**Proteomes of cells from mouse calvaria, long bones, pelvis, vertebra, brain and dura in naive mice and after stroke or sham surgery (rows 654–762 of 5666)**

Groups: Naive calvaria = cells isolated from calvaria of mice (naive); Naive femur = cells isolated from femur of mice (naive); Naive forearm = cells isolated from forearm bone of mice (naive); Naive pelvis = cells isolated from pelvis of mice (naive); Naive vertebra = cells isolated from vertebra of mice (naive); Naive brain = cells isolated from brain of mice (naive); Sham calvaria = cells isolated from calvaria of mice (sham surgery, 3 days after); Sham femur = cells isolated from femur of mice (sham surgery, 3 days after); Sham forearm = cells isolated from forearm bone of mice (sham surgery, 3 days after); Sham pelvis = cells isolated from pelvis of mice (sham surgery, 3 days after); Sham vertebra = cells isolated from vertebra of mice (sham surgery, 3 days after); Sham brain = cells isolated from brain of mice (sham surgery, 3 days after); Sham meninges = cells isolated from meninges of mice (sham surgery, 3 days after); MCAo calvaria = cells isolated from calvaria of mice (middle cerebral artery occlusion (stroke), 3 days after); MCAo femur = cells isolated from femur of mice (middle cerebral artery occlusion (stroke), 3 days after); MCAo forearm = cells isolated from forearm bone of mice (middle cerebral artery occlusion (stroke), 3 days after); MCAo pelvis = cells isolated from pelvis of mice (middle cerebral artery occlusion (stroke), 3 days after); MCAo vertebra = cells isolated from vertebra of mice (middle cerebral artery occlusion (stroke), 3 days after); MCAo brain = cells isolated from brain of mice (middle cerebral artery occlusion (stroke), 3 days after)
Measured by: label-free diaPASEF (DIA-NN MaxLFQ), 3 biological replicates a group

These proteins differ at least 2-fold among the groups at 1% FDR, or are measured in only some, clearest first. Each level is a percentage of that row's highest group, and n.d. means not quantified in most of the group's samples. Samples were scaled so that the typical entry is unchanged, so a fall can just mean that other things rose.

Gene	Accession	Name	Naive calvaria	Naive femur	Naive forearm	Naive pelvis	Naive vertebra	Naive brain	Sham calvaria	Sham femur	Sham forearm	Sham pelvis	Sham vertebra	Sham brain	Sham meninges	MCAo calvaria	MCAo femur	MCAo forearm	MCAo pelvis	MCAo vertebra	MCAo brain
Idh2	P54071	Isocitrate dehydrogenase [NADP], mitochondrial	21	21	22	24	100	20	21	22	28	34	86	17	44	16	13	24	26	74	22
H3-5/H3c1/H3c2/…	P02301	Histone H3.3C	98	47	51	63	57	24	65	71	42	41	48	19	100	75	12	14	16	10	13
Tmem161b	Q8C2L6	Transmembrane protein 161B	15	17	15	18	19	82	13	13	10	9	14	61	11	27	20	29	26	22	100
Sparc	P07214	SPARC	44	9	15	12	21	9	82	7	12	10	16	10	100	43	12	12	12	51	13
Nkrf	Q8BY02	NF-kappa-B-repressing factor	n.d.	19	18	18	17	100	n.d.	20	14	12	12	44	n.d.	n.d.	n.d.	14	n.d.	9	90
Cnot7	Q60809	CCR4-NOT transcription complex subunit 7	11	15	17	13	20	65	4	16	13	13	15	37	n.d.	19	8	18	18	19	100
Snrpg	P62309	Small nuclear ribonucleoprotein G	21	42	55	42	21	6	70	82	85	85	85	24	46	44	87	59	100	66	9
Ensa	P60840	Alpha-endosulfine	6	13	11	10	8	25	n.d.	15	16	11	14	95	n.d.	n.d.	12	13	10	8	100
AU041133	A0A0J9YVH3	Expressed sequence AU041133	n.d.	7	8	6	n.d.	74	n.d.	13	16	12	15	100	n.d.	n.d.	17	8	8	6	46
Cfap74	Q3UY96	Cilia- and flagella-associated protein 74	n.d.	n.d.	n.d.	n.d.	n.d.	84	n.d.	n.d.	n.d.	n.d.	n.d.	100	n.d.	n.d.	n.d.	1	n.d.	n.d.	n.d.
Anxa4	P97429	Annexin A4	34	26	27	23	49	11	24	21	16	16	41	10	100	33	25	22	22	43	11
Glud1	P26443	Glutamate dehydrogenase 1, mitochondrial	25	22	22	23	37	100	27	19	20	24	37	57	56	28	10	25	26	37	71
Ube2v1/Ube2v2	Q9CZY3	Ubiquitin-conjugating enzyme E2 variant 1	30	41	40	44	38	74	24	52	40	39	34	70	13	29	30	42	43	36	100
H1-4	P43274	Histone H1.4	54	44	49	62	45	5	17	74	100	62	47	22	45	35	59	42	44	47	12
Csrp3	P50462	Cysteine and glycine-rich protein 3	n.d.	8	8	4	10	9	n.d.	28	21	13	24	100	n.d.	n.d.	n.d.	12	7	27	22
Gphn	Q8BUV3	Gephyrin	10	15	18	14	16	82	n.d.	16	18	16	15	96	12	11	15	14	14	12	100
Cap2	Q9CYT6	Adenylyl cyclase-associated protein 2	n.d.	n.d.	n.d.	n.d.	5	100	n.d.	n.d.	n.d.	n.d.	5	73	n.d.	n.d.	n.d.	10	n.d.	6	83
Gap43	P06837	Neuromodulin	n.d.	n.d.	n.d.	n.d.	n.d.	43	n.d.	n.d.	n.d.	n.d.	2	55	3	n.d.	n.d.	n.d.	n.d.	n.d.	100
Tma7	Q8K003	Translation machinery-associated protein 7	11	16	18	23	14	2	14	25	36	33	24	3	9	11	100	28	20	20	6
Add1	Q9QYC0	Alpha-adducin	20	25	22	23	19	71	15	28	23	19	20	100	28	24	13	26	22	17	88
Ndufa1	O35683	NADH dehydrogenase [ubiquinone] 1 alpha subcomplex subunit 1	n.d.	8	11	11	47	100	n.d.	8	n.d.	12	35	42	n.d.	n.d.	n.d.	n.d.	19	52	69
Col3a1	P08121	Collagen alpha-1(III) chain	56	8	7	10	9	12	100	9	8	9	7	8	69	68	8	12	11	31	6
Ppp2r1a	Q76MZ3	Serine/threonine-protein phosphatase 2A 65 kDa regulatory subunit A alpha isoform	18	18	20	20	19	65	23	24	25	20	25	81	14	21	15	27	25	22	100
Hspa12b	Q9CZJ2	Heat shock 70 kDa protein 12B	n.d.	n.d.	n.d.	100	2	38	n.d.	n.d.	n.d.	n.d.	2	22	9	n.d.	n.d.	n.d.	n.d.	2	49
Sh3d21	Q7TSG5	SH3 domain-containing protein 21	87	28	25	26	24	22	91	24	24	26	19	3	97	100	64	16	27	38	18
Psme3	P61290	Proteasome activator complex subunit 3	80	95	100	91	80	58	55	90	85	85	78	13	100	86	60	99	93	77	19
Bsg	P18572	Basigin	11	22	16	20	22	43	10	19	15	15	17	67	11	10	6	14	11	10	100
Itgb3	O54890	Integrin beta-3	75	80	76	61	67	11	100	94	80	82	90	11	35	88	73	90	69	75	11
Ndufb3	Q9CQZ6	NADH dehydrogenase [ubiquinone] 1 beta subcomplex subunit 3	14	11	14	15	43	54	16	11	11	17	40	47	38	20	10	16	16	46	100
Aak1	Q3UHJ0	AP2-associated protein kinase 1	12	18	11	14	10	79	12	14	16	15	12	79	n.d.	n.d.	11	12	10	11	100
Vars1	Q9Z1Q9	Valine--tRNA ligase	100	68	81	73	74	22	74	90	84	72	69	23	54	85	79	88	92	81	18
Slc25a3	Q8VEM8	Solute carrier family 25 member 3	21	10	16	16	62	100	24	19	24	29	77	73	55	16	28	18	19	49	50
Tial1	P70318	Nucleolysin TIAR	44	54	51	49	38	15	36	43	45	43	32	7	n.d.	29	100	38	51	38	14
Lims1	Q99JW4	LIM and senescent cell antigen-like-containing domain protein 1	59	37	43	39	42	12	100	53	54	47	53	9	53	59	41	50	52	43	12
Gng3	P63216	Guanine nucleotide-binding protein G(I)/G(S)/G(O) subunit gamma-3	n.d.	n.d.	n.d.	n.d.	n.d.	44	n.d.	n.d.	n.d.	n.d.	<1	33	1	2	n.d.	n.d.	n.d.	n.d.	100
Atp8a1	P70704	Phospholipid-transporting ATPase IA	17	12	13	12	17	100	n.d.	13	12	13	15	64	n.d.	12	13	11	11	10	59
Cd81	P35762	CD81 antigen	n.d.	n.d.	n.d.	n.d.	7	63	n.d.	6	8	2	9	93	14	n.d.	n.d.	4	n.d.	5	100
Rbbp7	Q60973	Histone-binding protein RBBP7	70	89	80	80	73	17	84	90	100	89	100	23	44	68	86	96	100	64	31
Aldh3b1	Q80VQ0	Aldehyde dehydrogenase family 3 member B1	91	71	82	80	90	34	81	82	83	88	84	12	24	41	55	74	100	88	14
C8b	Q8BH35	Complement component C8 beta chain	46	n.d.	6	10	n.d.	4	100	6	3	6	n.d.	n.d.	63	62	n.d.	13	10	30	n.d.
Col6a1	Q04857	Collagen alpha-1(VI) chain	47	11	26	14	52	16	88	10	17	15	42	22	100	50	16	17	18	84	5
Tmc5	Q32NZ6	Transmembrane channel-like protein 5	n.d.	7	18	24	13	9	100	5	11	16	12	3	41	73	31	18	41	43	2
Hnrnpul2	Q00PI9	Heterogeneous nuclear ribonucleoprotein U-like protein 2	67	65	67	60	60	15	84	95	88	88	81	24	49	91	61	95	100	82	18
Ppp2r1b	Q7TNP2	Serine/threonine-protein phosphatase 2A 65 kDa regulatory subunit A beta isoform	100	80	90	83	72	n.d.	86	97	89	80	84	n.d.	n.d.	63	78	93	98	58	13
Aldh5a1	Q8BWF0	Succinate-semialdehyde dehydrogenase, mitochondrial	n.d.	n.d.	n.d.	n.d.	8	79	n.d.	n.d.	24	7	11	100	16	n.d.	n.d.	4	4	10	79
Mical1	Q8VDP3	[F-actin]-monooxygenase MICAL1	66	72	67	76	72	15	49	73	82	82	67	13	100	66	73	76	73	66	26
Cep128	Q8BI22	Centrosomal protein of 128 kDa	n.d.	26	24	24	25	n.d.	100	27	27	25	24	5	n.d.	38	28	27	24	27	10
Cfdp1	O88271	Craniofacial development protein 1	52	100	90	87	75	8	39	97	93	78	56	15	n.d.	27	29	48	47	29	16
Gm2a	Q60648	Ganglioside GM2 activator	48	79	79	82	82	10	49	75	56	61	57	19	41	63	100	91	89	63	15
Irf2bpl	Q8K3X4	Probable E3 ubiquitin-protein ligase IRF2BPL	42	7	10	9	9	6	83	13	11	12	9	16	61	100	22	13	17	28	n.d.
Tpm1	P58771	Tropomyosin alpha-1 chain	3	7	17	17	100	7	3	8	18	18	63	13	5	7	5	20	11	78	21
Bak1	O08734	Bcl-2 homologous antagonist/killer	100	74	79	76	80	n.d.	63	45	49	51	39	n.d.	68	54	42	30	43	55	8
Tnni2	P13412	Troponin I, fast skeletal muscle	3	3	13	13	91	n.d.	9	3	13	14	65	n.d.	n.d.	9	2	14	10	100	n.d.
Uqcrq	Q9CQ69	Cytochrome b-c1 complex subunit 8	18	14	18	21	77	100	17	13	20	22	68	51	33	11	15	21	17	64	75
Rad21	Q61550	Double-strand-break repair protein rad21 homolog	61	84	77	84	76	12	49	100	97	95	77	16	61	75	79	78	70	60	14
Vamp2	P63044	Vesicle-associated membrane protein 2	n.d.	n.d.	n.d.	n.d.	3	53	n.d.	n.d.	1	n.d.	1	69	2	n.d.	n.d.	n.d.	n.d.	1	100
Oat	P29758	Ornithine aminotransferase, mitochondrial	12	11	12	11	20	13	14	11	14	15	21	13	100	12	13	11	14	17	13
Ndufb1	P0DN34	NADH dehydrogenase [ubiquinone] 1 beta subcomplex subunit 1	8	10	13	15	44	61	14	17	27	28	88	90	26	6	38	11	13	28	100
Stk32b	Q9JJX8	Serine/threonine-protein kinase 32B	n.d.	11	19	18	62	90	n.d.	11	14	n.d.	37	n.d.	n.d.	n.d.	6	n.d.	24	63	100
Rnf168	Q80XJ2	E3 ubiquitin-protein ligase RNF168	16	22	21	24	39	68	n.d.	13	12	15	22	78	100	n.d.	12	22	n.d.	19	73
Pfn1	P62962	Profilin-1	81	73	89	82	69	21	79	83	90	79	77	19	22	100	56	72	86	91	18
Eif3f	Q9DCH4	Eukaryotic translation initiation factor 3 subunit F	83	91	99	91	77	26	73	95	95	99	81	18	26	65	93	92	100	78	29
Gnas	Q6R0H7	Guanine nucleotide-binding protein G(s) subunit alpha isoforms XLas	21	18	18	16	26	100	19	16	15	17	22	62	33	16	12	17	18	25	81
Plcb1	Q9Z1B3	1-phosphatidylinositol 4,5-bisphosphate phosphodiesterase beta-1	n.d.	n.d.	3	n.d.	9	100	n.d.	n.d.	n.d.	n.d.	5	100	n.d.	n.d.	n.d.	n.d.	n.d.	n.d.	85
Skp2	Q9Z0Z3	S-phase kinase-associated protein 2	n.d.	7	8	7	11	34	n.d.	13	13	13	29	78	n.d.	n.d.	16	21	13	17	100
Crip1	P63254	Cysteine-rich protein 1	100	87	69	88	92	5	74	57	32	38	41	n.d.	36	52	39	30	22	56	5
Ly6h	Q9WUC3	Lymphocyte antigen 6H	n.d.	n.d.	n.d.	n.d.	n.d.	25	n.d.	n.d.	n.d.	n.d.	1	41	n.d.	n.d.	n.d.	n.d.	n.d.	n.d.	100
Snx29	Q9D3S3	Sorting nexin-29	n.d.	15	n.d.	18	n.d.	100	22	n.d.	8	16	40	n.d.	46	n.d.	16	15	17	49	87
Retnlg	Q8K426	Resistin-like gamma	51	72	72	73	61	n.d.	61	61	82	100	96	n.d.	3	50	91	95	67	47	n.d.
Gnal	Q8CGK7	Guanine nucleotide-binding protein G(olf) subunit alpha	41	5	10	11	8	8	98	10	11	10	13	6	50	100	6	22	23	31	9
Cd47	Q61735	Leukocyte surface antigen CD47	14	23	18	18	19	66	16	29	21	24	20	96	6	20	13	20	18	16	100
Zc2hc1a	Q8BJH1	Zinc finger C2HC domain-containing protein 1A	n.d.	2	n.d.	n.d.	3	58	n.d.	n.d.	2	n.d.	n.d.	89	n.d.	n.d.	n.d.	n.d.	n.d.	n.d.	100
Hspa1b	P17879	Heat shock 70 kDa protein 1B	35	12	17	16	35	69	76	12	14	20	25	65	59	57	12	14	15	35	100
Clu	Q06890	Clusterin	8	9	8	8	20	42	15	8	8	9	16	52	19	9	7	8	10	22	100
Nono	Q99K48	Non-POU domain-containing octamer-binding protein	69	85	79	82	65	16	92	100	92	84	70	n.d.	56	80	64	86	78	68	13
Smc1a	Q9CU62	Structural maintenance of chromosomes protein 1A	67	91	83	84	73	16	66	100	84	78	75	17	62	76	69	95	76	73	15
Actn3	O88990	Alpha-actinin-3	n.d.	4	19	12	95	2	n.d.	4	9	18	59	n.d.	3	12	8	20	13	100	n.d.
Sarnp	Q9D1J3	SAP domain-containing ribonucleoprotein	50	84	66	75	52	n.d.	49	97	100	78	57	11	17	57	82	76	66	47	8
Lyz2	P08905	Lysozyme C-2	45	8	25	10	14	n.d.	51	64	73	85	100	n.d.	4	46	7	25	32	45	n.d.
Rab1a	P62821	Ras-related protein Rab-1A	12	11	12	11	11	47	19	16	15	13	19	100	17	21	19	20	18	17	63
Mapk1	P63085	Mitogen-activated protein kinase 1	37	30	32	27	27	100	37	28	31	27	27	78	15	33	27	30	29	29	91
Ifit1bl2	Q3U687	Interferon-induced protein with tetratricopeptide repeats 1B-like 2	55	64	61	65	56	10	53	73	55	61	60	17	26	100	37	98	67	72	16
Cox7c	P17665	Cytochrome c oxidase subunit 7C, mitochondrial	18	16	20	21	61	51	14	26	22	24	58	51	27	19	10	23	18	43	100
Scn1b	P97952	Sodium channel regulatory subunit beta-1	n.d.	n.d.	n.d.	n.d.	4	73	n.d.	n.d.	n.d.	n.d.	4	70	n.d.	n.d.	n.d.	n.d.	n.d.	n.d.	100
Hadh	Q61425	Hydroxyacyl-coenzyme A dehydrogenase, mitochondrial	18	25	27	30	100	36	13	18	25	31	76	39	67	17	19	23	24	64	27
Srsf3	P84104	Serine/arginine-rich splicing factor 3	33	67	56	66	43	6	33	94	100	85	68	40	41	31	58	58	54	48	16
Aprt	P08030	Adenine phosphoribosyltransferase	64	55	73	63	58	15	68	67	73	65	68	15	18	74	36	100	89	70	17
B4galt1	P15535	Beta-1,4-galactosyltransferase 1	64	43	47	44	43	14	100	51	46	50	50	12	66	46	55	45	59	52	6
Ctnnd1	P30999	Catenin delta-1	24	27	28	21	28	82	16	21	26	18	25	56	74	18	35	23	18	25	100
C1qtnf3	Q9ES30	Complement C1q tumor necrosis factor-related protein 3	57	6	9	9	10	12	91	5	6	5	5	n.d.	100	52	12	6	7	17	5
Cfb	P04186	Complement factor B	83	7	14	16	16	13	45	8	14	8	11	4	34	100	22	12	22	21	5
Dtd1	Q9DD18	D-aminoacyl-tRNA deacylase 1	n.d.	7	12	8	5	58	n.d.	11	12	11	14	58	n.d.	n.d.	11	16	17	13	100
Aspn	Q99MQ4	Asporin	77	n.d.	20	13	44	5	100	5	20	26	35	n.d.	50	67	17	20	12	54	n.d.
Asrgl1	Q8C0M9	Isoaspartyl peptidase/L-asparaginase	13	15	16	13	14	89	10	16	16	13	13	55	12	12	56	17	18	15	100
Pgm2l1	Q8CAA7	Glucose 1,6-bisphosphate synthase	17	12	14	15	14	100	n.d.	10	10	10	9	74	n.d.	16	22	10	12	8	73
Homer1	Q9Z2Y3	Homer protein homolog 1	n.d.	3	n.d.	n.d.	2	97	n.d.	2	2	n.d.	2	55	n.d.	n.d.	n.d.	10	n.d.	2	100
Tcea1	P10711	Transcription elongation factor A protein 1	40	92	64	67	58	11	43	100	79	72	55	19	17	45	53	84	66	39	18
Rpl12	P35979	Large ribosomal subunit protein uL11	76	81	91	79	85	19	48	100	84	79	77	13	25	41	54	87	91	86	20
Lrp2	A2ARV4	Low-density lipoprotein receptor-related protein 2	59	19	22	21	30	80	80	10	10	14	17	41	100	58	18	19	16	26	34
Fgg	Q8VCM7	Fibrinogen gamma chain	34	20	18	18	21	9	100	22	20	20	23	10	67	60	22	24	19	27	9
Pa2g4	P50580	Proliferation-associated protein 2G4	87	84	89	84	65	19	86	100	97	83	74	23	17	96	70	98	88	77	16
Anp32e	P97822	Acidic leucine-rich nuclear phosphoprotein 32 family member E	48	57	76	66	57	4	24	67	63	58	64	11	20	65	31	86	100	68	19
Mb	P04247	Myoglobin	3	4	12	20	58	n.d.	17	3	23	30	76	n.d.	4	2	16	15	27	100	n.d.
Loxhd1	C8YR32	Lipoxygenase homology domain-containing protein 1	26	17	22	26	100	22	17	26	25	28	56	13	10	25	11	22	27	82	15
Arhgap21	Q6DFV3	Rho GTPase-activating protein 21	n.d.	9	25	11	8	88	n.d.	7	8	5	4	100	n.d.	n.d.	n.d.	13	27	n.d.	77
Ybx3	Q9JKB3	Y-box-binding protein 3	20	55	32	52	55	n.d.	n.d.	71	100	81	73	n.d.	22	5	29	41	14	18	n.d.
Abat	P61922	4-aminobutyrate aminotransferase, mitochondrial	n.d.	n.d.	n.d.	n.d.	5	100	n.d.	n.d.	n.d.	n.d.	12	93	24	n.d.	n.d.	n.d.	n.d.	5	81
Ckap4	Q8BMK4	Cytoskeleton-associated protein 4	59	84	74	79	86	13	63	94	94	100	96	24	84	50	41	91	87	55	24
Lancl2	Q9JJK2	LanC-like protein 2	12	12	13	12	11	100	13	13	13	12	12	60	14	12	10	13	12	11	73